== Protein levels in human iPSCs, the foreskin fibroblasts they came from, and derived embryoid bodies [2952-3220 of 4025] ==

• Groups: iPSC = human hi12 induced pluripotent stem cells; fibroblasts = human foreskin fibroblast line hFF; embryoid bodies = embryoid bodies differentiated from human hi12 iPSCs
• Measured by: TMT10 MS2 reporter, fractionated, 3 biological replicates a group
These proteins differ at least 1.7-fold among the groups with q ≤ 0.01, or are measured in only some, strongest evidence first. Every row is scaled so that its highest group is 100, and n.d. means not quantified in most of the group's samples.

• Glutamine--fructose-6-phosphate aminotransferase [isomerizing] 1 (GFPT1); iPSC = 69, fibroblasts = 100, embryoid bodies = 42
• Transformation/transcription domain-associated protein (TRRAP); iPSC = 73, fibroblasts = 51, embryoid bodies = 100
• Endoplasmic reticulum-Golgi intermediate compartment protein 2 (ERGIC2); iPSC = 46, fibroblasts = 100, embryoid bodies = 40
• Metalloreductase STEAP3 (STEAP3); iPSC = 76, fibroblasts = 100, embryoid bodies = 38
• Galectin-related protein (LGALSL); iPSC = 95, fibroblasts = 38, embryoid bodies = 100
• High mobility group protein 20A (HMG20A); iPSC = 60, fibroblasts = 49, embryoid bodies = 100
• G patch domain-containing protein 1 (GPATCH1); iPSC = 77, fibroblasts = 52, embryoid bodies = 100
• Torsin-1B (TOR1B); iPSC = 56, fibroblasts = 100, embryoid bodies = 50
• Selenoprotein S (SELENOS); iPSC = 47, fibroblasts = 100, embryoid bodies = 45
• REST corepressor 1 (RCOR1); iPSC = 78, fibroblasts = 47, embryoid bodies = 100
• Nestin (NES); iPSC = 51, fibroblasts = 48, embryoid bodies = 100
• Vesicle transport through interaction with t-SNAREs homolog 1A (VTI1A); iPSC = 40, fibroblasts = 100, embryoid bodies = 52
• ADP-ribosylation factor-related protein 1 (ARFRP1); iPSC = 51, fibroblasts = 100, embryoid bodies = 59
• PDZ domain-containing protein GIPC2 (GIPC2); iPSC = 40, fibroblasts = 100, embryoid bodies = 43
• Casein kinase I isoform epsilon (CSNK1E); iPSC = 100, fibroblasts = 45, embryoid bodies = 91
• Coatomer subunit alpha (COPA); iPSC = 52, fibroblasts = 100, embryoid bodies = 55
• Dynactin subunit 5 (DCTN5); iPSC = 48, fibroblasts = 100, embryoid bodies = 54
• Ubiquitin carboxyl-terminal hydrolase 7 (USP7); iPSC = 100, fibroblasts = 56, embryoid bodies = 97
• Zinc finger protein 8 (ZNF8); iPSC = 100, fibroblasts = 37, embryoid bodies = 94
• E3 ubiquitin-protein ligase COP1 (COP1); iPSC = 86, fibroblasts = 44, embryoid bodies = 100
• Coiled-coil domain-containing protein 134 (CCDC134); iPSC = 45, fibroblasts = 100, embryoid bodies = 34
• Myotubularin-related protein 13 (SBF2); iPSC = 53, fibroblasts = 100, embryoid bodies = 39
• Mortality factor 4-like protein 2 (MORF4L2); iPSC = 100, fibroblasts = 50, embryoid bodies = 74
• TBC1 domain family member 4 (TBC1D4); iPSC = 100, fibroblasts = 54, embryoid bodies = 79
• Ubiquitin carboxyl-terminal hydrolase 47 (USP47); iPSC = 53, fibroblasts = 100, embryoid bodies = 71
• Serine-protein kinase ATM (ATM); iPSC = 68, fibroblasts = 56, embryoid bodies = 100
• Nucleolar protein 16 (NOP16); iPSC = 100, fibroblasts = 51, embryoid bodies = 72
• cGMP-specific 3',5'-cyclic phosphodiesterase (PDE5A); iPSC = 87, fibroblasts = 100, embryoid bodies = 51
• Protocadherin gamma-B6 (PCDHGB6/PCDHGB7); iPSC = 42, fibroblasts = 100, embryoid bodies = 54
• Rho guanine nucleotide exchange factor TIAM1 (TIAM1); iPSC = 62, fibroblasts = 41, embryoid bodies = 100
• UAP56-interacting factor (FYTTD1); iPSC = 41, fibroblasts = 100, embryoid bodies = 84
• Dynactin subunit 2 (DCTN2); iPSC = 40, fibroblasts = 100, embryoid bodies = 53
• Protein ecdysoneless homolog (ECD); iPSC = 100, fibroblasts = 48, embryoid bodies = 63
• Dystrobrevin alpha (DTNA); iPSC = 100, fibroblasts = 54, embryoid bodies = 93
• Mediator of RNA polymerase II transcription subunit 25 (MED25); iPSC = 52, fibroblasts = 29, embryoid bodies = 100
• Microspherule protein 1 (MCRS1); iPSC = 100, fibroblasts = 43, embryoid bodies = 85
• Double-stranded RNA-specific editase 1 (ADARB1); iPSC = 35, fibroblasts = 35, embryoid bodies = 100
• Serologically defined colon cancer antigen 8 (SDCCAG8); iPSC = 57, fibroblasts = 100, embryoid bodies = 43
• Saccharopine dehydrogenase-like oxidoreductase (SCCPDH); iPSC = 49, fibroblasts = 100, embryoid bodies = 58
• F-actin-capping protein subunit alpha-2 (CAPZA2); iPSC = 46, fibroblasts = 100, embryoid bodies = 47
• Anamorsin (CIAPIN1); iPSC = 100, fibroblasts = 56, embryoid bodies = 100
• Jupiter microtubule associated homolog 2 (JPT2); iPSC = 89, fibroblasts = 56, embryoid bodies = 100
• Inhibitor of growth protein 4 (ING4); iPSC = 64, fibroblasts = 38, embryoid bodies = 100
• Fascin (FSCN1); iPSC = 58, fibroblasts = 53, embryoid bodies = 100
• E1A-binding protein p400 (EP400); iPSC = 78, fibroblasts = 51, embryoid bodies = 100
• Short transient receptor potential channel 4-associated protein (TRPC4AP); iPSC = 100, fibroblasts = 53, embryoid bodies = 44
• BLOC-1-related complex subunit 7 (BORCS7); iPSC = 46, fibroblasts = 100, embryoid bodies = 71
• Tumor necrosis factor alpha-induced protein 2 (TNFAIP2); iPSC = 46, fibroblasts = 100, embryoid bodies = 39
• CUGBP Elav-like family member 1 (CELF1); iPSC = 87, fibroblasts = 51, embryoid bodies = 100
• Nucleic acid dioxygenase ALKBH1 (ALKBH1); iPSC = 100, fibroblasts = 33, embryoid bodies = 59
• Tubulin beta-2A chain (TUBB2A); iPSC = 56, fibroblasts = 46, embryoid bodies = 100
• Protein HIRA (HIRA); iPSC = 92, fibroblasts = 41, embryoid bodies = 100
• Actin-related protein 5 (ACTR5); iPSC = 100, fibroblasts = 52, embryoid bodies = 91
• F-BAR and double SH3 domains protein 1 (FCHSD1); iPSC = 42, fibroblasts = 100, embryoid bodies = 38
• Histone H2A.V (H2AZ2/H2AZ1); iPSC = 89, fibroblasts = 55, embryoid bodies = 100
• Protein phosphatase 1 regulatory subunit 12C (PPP1R12C); iPSC = 48, fibroblasts = 100, embryoid bodies = 61
• Phagosome assembly factor 1 (PHAF1); iPSC = 49, fibroblasts = 100, embryoid bodies = 59
• PAX3- and PAX7-binding protein 1 (PAXBP1); iPSC = 80, fibroblasts = 49, embryoid bodies = 100
• Small subunit processome component 20 homolog (UTP20); iPSC = 100, fibroblasts = 56, embryoid bodies = 82
• Polycomb complex protein BMI-1 (BMI1); iPSC = 51, fibroblasts = 100, embryoid bodies = 87
• AMSH-like protease (STAMBPL1); iPSC = 63, fibroblasts = 100, embryoid bodies = 35
• NAD kinase 2, mitochondrial (NADK2); iPSC = 45, fibroblasts = 100, embryoid bodies = 70
• MRG/MORF4L-binding protein (MRGBP); iPSC = 85, fibroblasts = 51, embryoid bodies = 100
• Polypeptide N-acetylgalactosaminyltransferase 1 (GALNT1); iPSC = 76, fibroblasts = 51, embryoid bodies = 100
• Flotillin-1 (FLOT1); iPSC = 57, fibroblasts = 100, embryoid bodies = 60
• Condensin-2 complex subunit H2 (NCAPH2); iPSC = 100, fibroblasts = 53, embryoid bodies = 95
• AT-rich interactive domain-containing protein 1A (ARID1A); iPSC = 68, fibroblasts = 36, embryoid bodies = 100
• GPI-anchor transamidase component GPAA1 (GPAA1); iPSC = 45, fibroblasts = 100, embryoid bodies = 58
• Signal transducer and activator of transcription 3 (STAT3); iPSC = 81, fibroblasts = 100, embryoid bodies = 51
• E3 ubiquitin-protein ligase UBR5 (UBR5); iPSC = 100, fibroblasts = 55, embryoid bodies = 79
• WD40 repeat-containing protein SMU1 (SMU1); iPSC = 85, fibroblasts = 51, embryoid bodies = 100
• Myotrophin (MTPN); iPSC = 41, fibroblasts = 100, embryoid bodies = 51
• CDP-diacylglycerol--inositol 3-phosphatidyltransferase (CDIPT); iPSC = 51, fibroblasts = 100, embryoid bodies = 53
• Rho guanine nucleotide exchange factor 1 (ARHGEF1); iPSC = 57, fibroblasts = 100, embryoid bodies = 52
• UDP-N-acetylglucosamine--peptide N-acetylglucosaminyltransferase 110 kDa subunit (OGT); iPSC = 100, fibroblasts = 57, embryoid bodies = 92
• Dolichol-phosphate mannosyltransferase subunit 1 (DPM1); iPSC = 54, fibroblasts = 100, embryoid bodies = 59
• Zinc finger and SCAN domain-containing protein 21 (ZSCAN21); iPSC = 76, fibroblasts = 32, embryoid bodies = 100
• Serine/arginine-rich splicing factor 3 (SRSF3); iPSC = 89, fibroblasts = 55, embryoid bodies = 100
• UDP-N-acetylglucosamine--dolichyl-phosphate N-acetylglucosaminephosphotransferase (DPAGT1); iPSC = 53, fibroblasts = 100, embryoid bodies = 51
• Cleavage stimulation factor subunit 1 (CSTF1); iPSC = 94, fibroblasts = 55, embryoid bodies = 100
• Thymosin beta-4 (TMSB4X); iPSC = 41, fibroblasts = 100, embryoid bodies = 54
• BLOC-1-related complex subunit 6 (BORCS6); iPSC = 44, fibroblasts = 100, embryoid bodies = 50
• Translation factor GUF1, mitochondrial (GUF1); iPSC = 100, fibroblasts = 50, embryoid bodies = 94
• Protein FAM171A1 (FAM171A1); iPSC = 42, fibroblasts = 100, embryoid bodies = 93
• FERM, ARHGEF and pleckstrin domain-containing protein 2 (FARP2); iPSC = 44, fibroblasts = 100, embryoid bodies = 59
• Kinesin-like protein KIF14 (KIF14); iPSC = 100, fibroblasts = 52, embryoid bodies = 78
• UDP-glucose 4-epimerase (GALE); iPSC = 52, fibroblasts = 100, embryoid bodies = 64
• Transcription initiation factor TFIID subunit 1 (TAF1/TAF1L); iPSC = 95, fibroblasts = 55, embryoid bodies = 100
• N-acylglucosamine 2-epimerase (RENBP); iPSC = 39, fibroblasts = 100, embryoid bodies = 41
• HAUS augmin-like complex subunit 7 (HAUS7); iPSC = 89, fibroblasts = 47, embryoid bodies = 100
• Cytochrome P450 20A1 (CYP20A1); iPSC = 60, fibroblasts = 100, embryoid bodies = 51
• F-box only protein 21 (FBXO21); iPSC = 73, fibroblasts = 38, embryoid bodies = 100
• Ribosomal protein S6 kinase beta-1 (RPS6KB1); iPSC = 48, fibroblasts = 100, embryoid bodies = 58
• Eukaryotic translation initiation factor 4E transporter (EIF4ENIF1); iPSC = 67, fibroblasts = 48, embryoid bodies = 100
• Protein YIPF4 (YIPF4); iPSC = 52, fibroblasts = 100, embryoid bodies = 50
• RNA-binding protein EWS (EWSR1); iPSC = 79, fibroblasts = 54, embryoid bodies = 100
• Cytoplasmic FMR1-interacting protein 2 (CYFIP2); iPSC = 100, fibroblasts = 42, embryoid bodies = 75
• DNA excision repair protein ERCC-6-like (ERCC6L); iPSC = 100, fibroblasts = 53, embryoid bodies = 82
• CDGSH iron-sulfur domain-containing protein 1 (CISD1); iPSC = 100, fibroblasts = 46, embryoid bodies = 71
• Nectin-3 (NECTIN3); iPSC = 51, fibroblasts = 100, embryoid bodies = 62
• Replication protein A 70 kDa DNA-binding subunit (RPA1); iPSC = 75, fibroblasts = 49, embryoid bodies = 100
• Leukocyte receptor cluster member 8 (LENG8); iPSC = 76, fibroblasts = 53, embryoid bodies = 100
• Heme oxygenase 2 (HMOX2); iPSC = 74, fibroblasts = 100, embryoid bodies = 52
• Mini-chromosome maintenance complex-binding protein (MCMBP); iPSC = 100, fibroblasts = 56, embryoid bodies = 98
• UPF0538 protein C2orf76 (C2orf76); iPSC = 62, fibroblasts = 100, embryoid bodies = 42
• Threonylcarbamoyl-AMP synthase (YRDC); iPSC = 100, fibroblasts = 37, embryoid bodies = 94
• RAD50-interacting protein 1 (RINT1); iPSC = 64, fibroblasts = 100, embryoid bodies = 52
• Zinc finger Ran-binding domain-containing protein 2 (ZRANB2); iPSC = 82, fibroblasts = 56, embryoid bodies = 100
• TNF receptor-associated factor 2 (TRAF2); iPSC = 100, fibroblasts = 50, embryoid bodies = 87
• DDRGK domain-containing protein 1 (DDRGK1); iPSC = 55, fibroblasts = 100, embryoid bodies = 65
• Bifunctional polynucleotide phosphatase/kinase (PNKP); iPSC = 70, fibroblasts = 54, embryoid bodies = 100
• Signal-induced proliferation-associated 1-like protein 1 (SIPA1L1); iPSC = 64, fibroblasts = 100, embryoid bodies = 57
• Pre-mRNA-splicing factor SPF27 (BCAS2); iPSC = 77, fibroblasts = 53, embryoid bodies = 100
• Tyrosine-protein kinase Lyn (LYN); iPSC = 100, fibroblasts = 55, embryoid bodies = 62
• Remodeling and spacing factor 1 (RSF1); iPSC = 87, fibroblasts = 53, embryoid bodies = 100
• Arf-GAP with GTPase, ANK repeat and PH domain-containing protein 3 (AGAP3); iPSC = 38, fibroblasts = 49, embryoid bodies = 100
• Nuclear transcription factor Y subunit gamma (NFYC); iPSC = 95, fibroblasts = 50, embryoid bodies = 100
• 2-oxoisovalerate dehydrogenase subunit beta, mitochondrial (BCKDHB); iPSC = 80, fibroblasts = 46, embryoid bodies = 100
• Cyclin-dependent kinase 5 (CDK5); iPSC = 46, fibroblasts = 100, embryoid bodies = 69
• Replication factor C subunit 5 (RFC5); iPSC = 83, fibroblasts = 51, embryoid bodies = 100
• Clathrin heavy chain 1 (CLTC); iPSC = 53, fibroblasts = 100, embryoid bodies = 52
• Centrosome-associated protein CEP250 (CEP250); iPSC = 55, fibroblasts = 100, embryoid bodies = 71
• Ephrin type-B receptor 4 (EPHB4); iPSC = 100, fibroblasts = 46, embryoid bodies = 48
• Cathepsin D (CTSD); iPSC = 55, fibroblasts = 100, embryoid bodies = 60
• Protein YIPF5 (YIPF5); iPSC = 48, fibroblasts = 100, embryoid bodies = 67
• Activating signal cointegrator 1 (TRIP4); iPSC = 53, fibroblasts = 100, embryoid bodies = 58
• Bisphosphoglycerate mutase (BPGM); iPSC = 52, fibroblasts = 100, embryoid bodies = 71
• HIRA-interacting protein 3 (HIRIP3); iPSC = 72, fibroblasts = 52, embryoid bodies = 100
• Rho GTPase-activating protein 21 (ARHGAP21); iPSC = 55, fibroblasts = 100, embryoid bodies = 74
• Zinc finger FYVE domain-containing protein 16 (ZFYVE16); iPSC = 57, fibroblasts = 100, embryoid bodies = 75
• Bcl-2-associated transcription factor 1 (BCLAF1); iPSC = 74, fibroblasts = 54, embryoid bodies = 100
• RNA demethylase ALKBH5 (ALKBH5); iPSC = 73, fibroblasts = 41, embryoid bodies = 100
• Integral membrane protein 2C (ITM2C); iPSC = 100, fibroblasts = 54, embryoid bodies = 41
• E3 SUMO-protein ligase ZNF451 (ZNF451); iPSC = 100, fibroblasts = 46, embryoid bodies = 97
• Ras-related protein Rab-20 (RAB20); iPSC = 100, fibroblasts = 39, embryoid bodies = 49
• Nipped-B-like protein (NIPBL); iPSC = 84, fibroblasts = 57, embryoid bodies = 100
• Ubiquitin-associated protein 1 (UBAP1); iPSC = 66, fibroblasts = 100, embryoid bodies = 53
• E3 ubiquitin-protein ligase TRIM4 (TRIM4); iPSC = 43, fibroblasts = 100, embryoid bodies = 56
• DNA-directed RNA polymerase III subunit RPC3 (POLR3C); iPSC = 100, fibroblasts = 48, embryoid bodies = 94
• Granule associated Rac and RHOG effector protein 1 (GARRE1); iPSC = 34, fibroblasts = 100, embryoid bodies = 40
• Transcription elongation factor A protein-like 3 (TCEAL3/TCEAL6); iPSC = 31, fibroblasts = 100, embryoid bodies = 39
• Vacuolar protein sorting-associated protein 29 (VPS29); iPSC = 50, fibroblasts = 100, embryoid bodies = 46
• 14 kDa phosphohistidine phosphatase (PHPT1); iPSC = 52, fibroblasts = 84, embryoid bodies = 100
• Mediator of RNA polymerase II transcription subunit 22 (MED22); iPSC = 77, fibroblasts = 49, embryoid bodies = 100
• Mitotic spindle assembly checkpoint protein MAD2A (MAD2L1); iPSC = 100, fibroblasts = 53, embryoid bodies = 91
• RNA polymerase-associated protein RTF1 homolog (RTF1); iPSC = 81, fibroblasts = 58, embryoid bodies = 100
• Mammalian ependymin-related protein 1 (EPDR1); iPSC = 41, fibroblasts = 100, embryoid bodies = 76
• Rho GTPase-activating protein 11A (ARHGAP11A); iPSC = 100, fibroblasts = 49, embryoid bodies = 85
• Endophilin-B1 (SH3GLB1); iPSC = 55, fibroblasts = 100, embryoid bodies = 55
• Pescadillo homolog (PES1); iPSC = 100, fibroblasts = 48, embryoid bodies = 85
• FERM domain-containing protein 4A (FRMD4A); iPSC = 50, fibroblasts = 100, embryoid bodies = 49
• Nucleolar protein 4-like (NOL4L/NOL4); iPSC = 64, fibroblasts = 39, embryoid bodies = 100
• Centrosomal protein of 170 kDa protein B (CEP170B); iPSC = 67, fibroblasts = 100, embryoid bodies = 48
• p21-activated protein kinase-interacting protein 1 (PAK1IP1); iPSC = 100, fibroblasts = 55, embryoid bodies = 83
• Recombining binding protein suppressor of hairless (RBPJ); iPSC = 100, fibroblasts = 50, embryoid bodies = 69
• Serine/threonine-protein phosphatase 6 regulatory ankyrin repeat subunit A (ANKRD28); iPSC = 75, fibroblasts = 100, embryoid bodies = 49
• Methanethiol oxidase (SELENBP1); iPSC = 46, fibroblasts = 93, embryoid bodies = 100
• Hamartin (TSC1); iPSC = 48, fibroblasts = 100, embryoid bodies = 56
• Pseudouridylate synthase RPUSD4, mitochondrial (RPUSD4); iPSC = 100, fibroblasts = 37, embryoid bodies = 93
• RNA-binding protein 39 (RBM39); iPSC = 95, fibroblasts = 56, embryoid bodies = 100
• V-type proton ATPase subunit F (ATP6V1F); iPSC = 54, fibroblasts = 100, embryoid bodies = 50
• Ragulator complex protein LAMTOR1 (LAMTOR1); iPSC = 52, fibroblasts = 100, embryoid bodies = 57
• BAG family molecular chaperone regulator 4 (BAG4); iPSC = 88, fibroblasts = 48, embryoid bodies = 100
• Acidic leucine-rich nuclear phosphoprotein 32 family member A (ANP32A); iPSC = 70, fibroblasts = 55, embryoid bodies = 100
• Copper homeostasis protein cutC homolog (CUTC); iPSC = 100, fibroblasts = 43, embryoid bodies = 81
• Dynein light chain roadblock-type 1 (DYNLRB1/DYNLRB2); iPSC = 43, fibroblasts = 100, embryoid bodies = 46
• DNA methyltransferase 1-associated protein 1 (DMAP1); iPSC = 76, fibroblasts = 52, embryoid bodies = 100
• Vesicular integral-membrane protein VIP36 (LMAN2); iPSC = 57, fibroblasts = 100, embryoid bodies = 51
• Gamma-adducin (ADD3); iPSC = 56, fibroblasts = 100, embryoid bodies = 68
• Synaptic vesicle glycoprotein 2A (SV2A); iPSC = 100, fibroblasts = 55, embryoid bodies = 86
• RING finger protein unkempt homolog (UNK); iPSC = 55, fibroblasts = 100, embryoid bodies = 92
• Methyl-CpG-binding domain protein 2 (MBD2); iPSC = 36, fibroblasts = 100, embryoid bodies = 48
• Nucleolar protein 10 (NOL10); iPSC = 100, fibroblasts = 55, embryoid bodies = 82
• Guanine nucleotide-binding protein-like 3-like protein (GNL3L); iPSC = 100, fibroblasts = 54, embryoid bodies = 71
• Ras-related protein Rab-3D (RAB3D); iPSC = 100, fibroblasts = 47, embryoid bodies = 86
• Spermatogenesis-defective protein 39 homolog (VIPAS39); iPSC = 45, fibroblasts = 100, embryoid bodies = 47
• 5'-3' exoribonuclease 2 (XRN2); iPSC = 93, fibroblasts = 50, embryoid bodies = 100
• COMM domain-containing protein 6 (COMMD6); iPSC = 47, fibroblasts = 100, embryoid bodies = 52
• tRNA pseudouridine(38/39) synthase (PUS3); iPSC = 100, fibroblasts = 42, embryoid bodies = 88
• Lamina-associated polypeptide 2, isoform alpha (TMPO); iPSC = 75, fibroblasts = 57, embryoid bodies = 100
• Transcription elongation factor A protein 1 (TCEA1); iPSC = 74, fibroblasts = 49, embryoid bodies = 100
• Dynactin subunit 4 (DCTN4); iPSC = 54, fibroblasts = 100, embryoid bodies = 74
• AP-2 complex subunit mu (AP2M1); iPSC = 54, fibroblasts = 100, embryoid bodies = 64
• Succinate--CoA ligase [ADP/GDP-forming] subunit alpha, mitochondrial (SUCLG1); iPSC = 57, fibroblasts = 100, embryoid bodies = 57
• Zinc finger protein 384 (ZNF384); iPSC = 67, fibroblasts = 45, embryoid bodies = 100
• Ubiquilin-4 (UBQLN4); iPSC = 55, fibroblasts = 64, embryoid bodies = 100
• Isopentenyl-diphosphate Delta-isomerase 1 (IDI1); iPSC = 100, fibroblasts = 49, embryoid bodies = 80
• Renin receptor (ATP6AP2); iPSC = 100, fibroblasts = 52, embryoid bodies = 99
• N-acetyltaurine hydrolase (PTER); iPSC = 95, fibroblasts = 100, embryoid bodies = 52
• Acylamino-acid-releasing enzyme (APEH); iPSC = 100, fibroblasts = 57, embryoid bodies = 83
• Ankyrin repeat domain-containing protein 54 (ANKRD54); iPSC = 45, fibroblasts = 100, embryoid bodies = 74
• Ataxin-7-like protein 3B (ATXN7L3B); iPSC = 92, fibroblasts = 44, embryoid bodies = 100
• D-3-phosphoglycerate dehydrogenase (PHGDH); iPSC = 100, fibroblasts = 50, embryoid bodies = 94
• NADH dehydrogenase [ubiquinone] 1 subunit C2 (NDUFC2); iPSC = 65, fibroblasts = 100, embryoid bodies = 52
• Alpha-endosulfine (ENSA); iPSC = 100, fibroblasts = 56, embryoid bodies = 94
• Histone-lysine N-methyltransferase SETMAR (SETMAR); iPSC = 87, fibroblasts = 51, embryoid bodies = 100
• Polyglutamine-binding protein 1 (PQBP1); iPSC = 96, fibroblasts = 54, embryoid bodies = 100
• Ras-associated and pleckstrin homology domains-containing protein 1 (RAPH1); iPSC = 68, fibroblasts = 100, embryoid bodies = 54
• Prosaposin (PSAP); iPSC = 45, fibroblasts = 100, embryoid bodies = 42
• E3 ubiquitin-protein ligase TRIM32 (TRIM32); iPSC = 55, fibroblasts = 100, embryoid bodies = 52
• Endoplasmic reticulum membrane sensor NFE2L1 (NFE2L1); iPSC = 100, fibroblasts = 47, embryoid bodies = 65
• DAZ-associated protein 1 (DAZAP1); iPSC = 100, fibroblasts = 55, embryoid bodies = 98
• Exosome complex component 10 (EXOSC10); iPSC = 89, fibroblasts = 56, embryoid bodies = 100
• Serine/threonine-protein kinase D1 (PRKD1); iPSC = 41, fibroblasts = 100, embryoid bodies = 40
• Vacuolar protein sorting-associated protein 16 homolog (VPS16); iPSC = 52, fibroblasts = 100, embryoid bodies = 57
• Gamma-glutamylcyclotransferase (GGCT); iPSC = 100, fibroblasts = 56, embryoid bodies = 84
• Armadillo repeat-containing X-linked protein 3 (ARMCX3); iPSC = 52, fibroblasts = 100, embryoid bodies = 67
• Chromodomain-helicase-DNA-binding protein 4 (CHD4); iPSC = 84, fibroblasts = 50, embryoid bodies = 100
• Transmembrane emp24 domain-containing protein 2 (TMED2); iPSC = 52, fibroblasts = 100, embryoid bodies = 40
• Zinc finger CCCH domain-containing protein 10 (ZC3H10); iPSC = 100, fibroblasts = 50, embryoid bodies = 98
• N-acetylglucosamine-1-phosphotransferase subunits alpha/beta (GNPTAB); iPSC = 100, fibroblasts = 95, embryoid bodies = 49
• Ankyrin repeat and SOCS box protein 3 (ASB3); iPSC = 100, fibroblasts = 43, embryoid bodies = 90
• Protein FAM8A1 (FAM8A1); iPSC = 50, fibroblasts = 100, embryoid bodies = 62
• Cytoplasmic dynein 2 heavy chain 1 (DYNC2H1); iPSC = 55, fibroblasts = 79, embryoid bodies = 100
• Serine/arginine-rich splicing factor 11 (SRSF11); iPSC = 90, fibroblasts = 54, embryoid bodies = 100
• Spindle assembly abnormal protein 6 homolog (SASS6); iPSC = 100, fibroblasts = 47, embryoid bodies = 97
• Sterile alpha motif domain-containing protein 1 (SAMD1); iPSC = 51, fibroblasts = 69, embryoid bodies = 100
• Leucine-rich repeat-containing protein 1 (LRRC1); iPSC = 100, fibroblasts = 42, embryoid bodies = 91
• TIP41-like protein (TIPRL); iPSC = 45, fibroblasts = 100, embryoid bodies = 51
• General transcription factor 3C polypeptide 3 (GTF3C3); iPSC = 92, fibroblasts = 52, embryoid bodies = 100
• Probable ATP-dependent RNA helicase DDX17 (DDX17); iPSC = 76, fibroblasts = 51, embryoid bodies = 100
• Histone acetyltransferase type B catalytic subunit (HAT1); iPSC = 95, fibroblasts = 53, embryoid bodies = 100
• Histone H2B type F-S (H2BC12L/H2BC12); iPSC = 59, fibroblasts = 48, embryoid bodies = 100
• Partner of Y14 and mago (PYM1); iPSC = 70, fibroblasts = 47, embryoid bodies = 100
• Bromodomain-containing protein 4 (BRD4); iPSC = 93, fibroblasts = 56, embryoid bodies = 100
• Protein CDV3 homolog (CDV3); iPSC = 46, fibroblasts = 100, embryoid bodies = 45
• Integrator complex subunit 11 (INTS11); iPSC = 79, fibroblasts = 43, embryoid bodies = 100
• Bifunctional purine biosynthesis protein ATIC (ATIC); iPSC = 100, fibroblasts = 57, embryoid bodies = 75
• RNA-binding protein 12 (RBM12); iPSC = 84, fibroblasts = 55, embryoid bodies = 100
• Necdin (NDN); iPSC = 47, fibroblasts = 100, embryoid bodies = 83
• DnaJ homolog subfamily B member 11 (DNAJB11); iPSC = 53, fibroblasts = 100, embryoid bodies = 57
• NF-kappa-B essential modulator (IKBKG); iPSC = 55, fibroblasts = 100, embryoid bodies = 63
• Intraflagellar transport protein 140 homolog (IFT140); iPSC = 53, fibroblasts = 70, embryoid bodies = 100
• Zinc finger SWIM domain-containing protein 8 (ZSWIM8); iPSC = 54, fibroblasts = 100, embryoid bodies = 56
• Trafficking protein particle complex subunit 3 (TRAPPC3); iPSC = 62, fibroblasts = 100, embryoid bodies = 52
• Ribosomal oxygenase 2 (RIOX2); iPSC = 100, fibroblasts = 61, embryoid bodies = 52
• Nidogen-1 (NID1); iPSC = 81, fibroblasts = 100, embryoid bodies = 54
• Ribosomal protein S6 kinase alpha-3 (RPS6KA3); iPSC = 48, fibroblasts = 100, embryoid bodies = 60
• BRO1 domain-containing protein BROX (BROX); iPSC = 45, fibroblasts = 100, embryoid bodies = 49
• Thiamine-triphosphatase (THTPA); iPSC = 51, fibroblasts = 100, embryoid bodies = 49
• Polyribonucleotide 5'-hydroxyl-kinase Clp1 (CLP1); iPSC = 91, fibroblasts = 36, embryoid bodies = 100
• Polycomb group RING finger protein 6 (PCGF6); iPSC = 100, fibroblasts = 52, embryoid bodies = 97
• Mannose-6-phosphate isomerase (MPI); iPSC = 49, fibroblasts = 100, embryoid bodies = 63
• Nuclease EXOG, mitochondrial (EXOG); iPSC = 50, fibroblasts = 100, embryoid bodies = 61
• Exosome complex component MTR3 (EXOSC6); iPSC = 77, fibroblasts = 48, embryoid bodies = 100
• Centromere protein C (CENPC); iPSC = 40, fibroblasts = 100, embryoid bodies = 93
• Vasculin (GPBP1); iPSC = 100, fibroblasts = 38, embryoid bodies = 61
• Gem-associated protein 5 (GEMIN5); iPSC = 100, fibroblasts = 56, embryoid bodies = 62
• Secernin-1 (SCRN1); iPSC = 68, fibroblasts = 100, embryoid bodies = 57
• U3 small nucleolar RNA-associated protein 14 homolog A (UTP14A); iPSC = 100, fibroblasts = 55, embryoid bodies = 83
• Spermatogenesis-associated protein 33 (SPATA33); iPSC = 66, fibroblasts = 45, embryoid bodies = 100
• Acetyl-coenzyme A synthetase, cytoplasmic (ACSS2); iPSC = 67, fibroblasts = 100, embryoid bodies = 50
• KH domain-containing, RNA-binding, signal transduction-associated protein 1 (KHDRBS1); iPSC = 70, fibroblasts = 53, embryoid bodies = 100
• BRCA1-A complex subunit RAP80 (UIMC1); iPSC = 96, fibroblasts = 53, embryoid bodies = 100
• Vacuolar protein sorting-associated protein 52 homolog (VPS52); iPSC = 43, fibroblasts = 100, embryoid bodies = 56
• von Willebrand factor A domain-containing protein 1 (VWA1); iPSC = 100, fibroblasts = 64, embryoid bodies = 45
• E3 ubiquitin-protein ligase makorin-2 (MKRN2); iPSC = 46, fibroblasts = 100, embryoid bodies = 72
• Protein PRRC2A (PRRC2A); iPSC = 100, fibroblasts = 56, embryoid bodies = 88
• Dolichol-phosphate mannosyltransferase subunit 3 (DPM3); iPSC = 51, fibroblasts = 100, embryoid bodies = 52
• NF-kappa-B-activating protein (NKAP); iPSC = 82, fibroblasts = 43, embryoid bodies = 100
• Carnosine N-methyltransferase (CARNMT1); iPSC = 100, fibroblasts = 65, embryoid bodies = 52
• Ras GTPase-activating protein nGAP (RASAL2); iPSC = 69, fibroblasts = 100, embryoid bodies = 54
• Peptidyl-tRNA hydrolase (PTRH1); iPSC = 39, fibroblasts = 100, embryoid bodies = 65
• Estradiol 17-beta-dehydrogenase 11 (HSD17B11); iPSC = 46, fibroblasts = 100, embryoid bodies = 59
• Choline transporter-like protein 1 (SLC44A1); iPSC = 75, fibroblasts = 100, embryoid bodies = 37
• Protein FAM98B (FAM98B); iPSC = 75, fibroblasts = 52, embryoid bodies = 100
• Rho GTPase-activating protein 10 (ARHGAP10); iPSC = 32, fibroblasts = 100, embryoid bodies = 51
• Capping protein, Arp2/3 and myosin-I linker protein 2 (CARMIL2); iPSC = 100, fibroblasts = 53, embryoid bodies = 63
• DDB1- and CUL4-associated factor 7 (DCAF7); iPSC = 71, fibroblasts = 52, embryoid bodies = 100